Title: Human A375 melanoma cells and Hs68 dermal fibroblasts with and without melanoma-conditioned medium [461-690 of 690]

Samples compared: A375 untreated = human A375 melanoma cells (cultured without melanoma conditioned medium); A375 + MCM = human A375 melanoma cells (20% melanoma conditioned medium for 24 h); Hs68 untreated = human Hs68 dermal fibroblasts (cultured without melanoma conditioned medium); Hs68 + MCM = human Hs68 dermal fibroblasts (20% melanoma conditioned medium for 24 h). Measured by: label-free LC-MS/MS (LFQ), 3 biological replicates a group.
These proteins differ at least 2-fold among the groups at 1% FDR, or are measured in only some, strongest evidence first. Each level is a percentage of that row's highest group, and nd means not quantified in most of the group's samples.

gene,A375 untreated,A375 + MCM,Hs68 untreated,Hs68 + MCM
RPL8,96,100,33,26
NAE1,93,100,53,33
BLMH,100,59,39,34
CAPZA2,53,46,100,95
EIF2B1,100,74,39,36
BAX,44,54,100,98
NIT1,100,93,31,32
RPN1,26,30,76,100
NAXE,100,82,41,39
DAP,16,nd,100,29
SOD1,45,49,100,88
GAPDH,53,49,86,100
AK2,97,100,39,36
RARS1,94,100,38,43
MYG1,100,75,36,52
CPOX,78,100,47,39
RUVBL1,100,89,50,53
PFDN5,100,100,54,43
GMPR2,34,nd,100,84
SEPTIN9,45,49,100,87
RUVBL2,100,87,43,43
RPA3,100,75,35,nd
NAA50,100,89,45,39
CUL4B,42,44,100,74
ZPR1,100,96,40,56
ACAA1,30,55,100,66
FKBP3,63,47,100,93
CTPS1,100,82,28,73
CDV3,46,43,100,76
SMS,96,100,40,45
CYFIP1,89,100,35,nd
PPID,81,100,48,46
DYNC1LI2,36,nd,100,97
GCN1,87,100,39,44
CAPG,92,100,47,50
H1-5,97,100,36,nd
COPS5,100,98,nd,36
EIF4A1,100,100,44,58
COPB2,88,100,29,65
PTBP1,100,92,61,47
CIAPIN1,87,100,nd,28
UBLCP1,100,61,40,38
CRYZ,39,38,100,86
HEBP1,42,46,100,88
ARL1,38,32,100,99
EIF2B2,79,100,nd,35
AAMDC,nd,nd,100,28
DDX6,97,100,64,40
DNAJB1,100,82,42,nd
GFPT1,46,48,75,100
IARS1,100,87,50,60
PFN2,36,36,67,100
CEMIP,51,28,100,55
CDC42,40,48,100,64
DNAJA2,100,95,nd,40
PCYT2,29,36,100,96
RAP1GDS1,33,28,100,57
BDH2,27,nd,100,57
CAPN1,36,35,75,100
FAM120A,100,99,37,43
RRM2,41,nd,nd,100
ACTC1/ACTA1,32,37,100,65
DNAJB11,56,46,94,100
MARS1,100,99,46,49
TUBB2A,74,64,35,100
TRIM25,100,91,41,48
ACSL3,94,100,44,41
SEC13,41,42,75,100
TPT1,50,53,92,100
TPM3,50,55,100,100
TWF1,49,49,100,91
ALDH7A1,52,48,100,73
H1-2,98,100,61,44
SPARC,50,49,100,100
TUBB6,96,70,42,100
SBSN,29,52,100,51
DSP,nd,40,88,100
FKBP2,nd,34,67,100
SH3BGRL3,48,49,100,92
FNTA,48,57,95,100
USP7,100,97,37,53
PSMD6,100,100,44,66
PSPC1,100,69,47,52
HSPBP1,100,82,49,nd
DLGAP4,46,51,100,80
CIRBP,100,93,59,40
NQO1,65,48,100,94
IRF2BPL,100,99,nd,34
PCYOX1,nd,38,100,77
VBP1,41,34,83,100
TTLL12,93,100,38,nd
SF3A2,87,100,37,49
PGAM1,47,47,74,100
POFUT2,36,36,99,100
HSPA14,100,98,nd,41
ADK,37,nd,70,100
CARHSP1,54,45,87,100
FABP5,100,96,55,49
ENO2,51,50,63,100
PSMB2,100,86,47,60
CARM1,100,86,55,46
GAMT,55,43,100,98
PDCD6,100,80,45,54
TXNDC12,50,45,100,83
METAP1,46,56,97,100
DNM2,100,93,50,60
TP53I3,46,50,87,100
OGA,100,89,41,56
SUMO4,97,100,70,43
DIS3,100,70,nd,45
HNRNPAB,97,100,36,41
PLOD3,100,98,43,64
NEDD8,78,100,46,67
HSPE1,97,100,78,38
FAU,93,100,nd,51
RPS29,95,100,nd,43
HTRA1,48,48,74,100
ANPEP,nd,nd,62,100
APMAP,43,52,89,100
PIN4,100,95,46,43
RAB7A,100,84,81,45
COL3A1,nd,nd,100,51
MAP1A,nd,nd,47,100
IGF2BP2,100,91,nd,49
USO1,93,100,nd,43
RAP1B/RAP1BL/RAP1A,nd,50,100,72
GNPNAT1,58,47,74,100
UCHL5,100,91,nd,48
CNN3,100,95,nd,48
GLG1,48,61,100,77
CMBL,56,62,100,45
AGA,50,nd,100,nd
GBP1,62,47,94,100
RPL35,100,nd,nd,41
YBX3,100,86,nd,52
CCN1,nd,nd,55,100
BASP1,nd,nd,100,56
GBF1,nd,nd,66,100
MCM3,100,71,nd,nd
CDK1,100,59,nd,nd
GREM1,nd,nd,80,100
TUBA1C,91,100,nd,60
IGF2BP3,100,80,nd,nd
MYH14,nd,nd,100,74
THBS1,nd,nd,82,100
NSUN2,100,67,nd,nd
TAGLN,nd,nd,100,87
TUBB8,100,79,nd,nd
SNRNP70,77,100,nd,nd
SET/SETSIP,80,100,nd,nd
UCHL1,nd,nd,85,100
ALDH1A3,100,65,nd,nd
IGFBP7,nd,nd,68,100
GGCT,72,100,nd,nd
HEXA,nd,nd,100,69
IGFBP5,nd,nd,100,73
SNX5,100,81,nd,nd
MYLK,nd,nd,68,100
PPM1G,70,100,nd,nd
HNRNPUL1,100,76,nd,nd
COL6A2,nd,nd,76,100
CNN1,nd,nd,100,73
CAPRIN1,100,79,nd,nd
EHD2,nd,nd,73,100
RPS15,69,100,nd,61
KHDRBS1,100,79,nd,nd
EIF1AX/EIF1AY,100,70,nd,nd
MYL9,nd,nd,79,100
ABCF1,100,92,nd,nd
PDLIM2,nd,nd,100,78
H3-5/H3C15/H3-4/…,70,100,nd,nd
SHMT1,100,89,nd,nd
RCC2,91,100,nd,nd
HSPB6,nd,nd,100,83
SNRPB2,100,66,nd,nd
ANXA3,nd,nd,100,81
RPL35A,100,69,nd,nd
SNRPF,92,100,nd,nd
THY1,nd,nd,100,78
FKBP7,nd,nd,100,83
DIAPH1,100,84,nd,nd
ECHDC1,nd,nd,76,100
SF3A1,93,100,nd,nd
RPL22,84,100,nd,nd
RPLP1,100,82,nd,nd
SRRT,82,100,nd,nd
SRSF1,85,100,nd,nd
INPP5F,100,85,nd,nd
CAP2,nd,nd,96,100
TOP1,84,100,nd,nd
SNRPD2,83,100,nd,nd
SNRPG/SNRPGP15,87,100,nd,nd
ASS1,nd,nd,86,100
SEC23B,100,80,nd,nd
MAGEA4,100,88,nd,nd
COL1A1,nd,nd,100,91
ARHGEF1,100,89,nd,nd
PTGES3,100,87,nd,nd
HEXB,nd,nd,88,100
RPL34,100,86,nd,nd
DDX39A,90,100,nd,nd
CAV1,nd,nd,100,90
SULF1,nd,nd,100,90
CPSF6,90,100,nd,nd
HEBP2,nd,nd,100,90
EIF3J,91,100,nd,nd
NUDT21,100,98,nd,nd
SRSF3,90,100,nd,nd
SPRY4,91,100,nd,nd
CT45A3/CT45A1/CT45A2/…,100,91,nd,nd
NUCKS1,92,100,nd,nd
PAGE2/PAGE2B,91,100,nd,nd
SNRPB/SNRPN,99,100,nd,nd
ANP32A,94,100,nd,nd
SNRPD1,99,100,nd,nd
SNRPA,95,100,nd,nd
PUF60,94,100,nd,nd
CTSZ,nd,nd,100,95
MARCKSL1,100,99,nd,nd
DDX46,100,97,nd,nd
CAPS,97,100,nd,nd
SRSF6,98,100,nd,nd
S100A1,100,98,nd,nd
SNRPD3,100,99,nd,nd
PAGE5,99,100,nd,nd
HMGB2,99,100,nd,nd
CCDC80,nd,nd,100,100
RRAS2,nd,nd,100,nd
MAP1LC3B/MAP1LC3B2/MAP1LC3A,nd,nd,100,nd
TRIM56,100,nd,nd,nd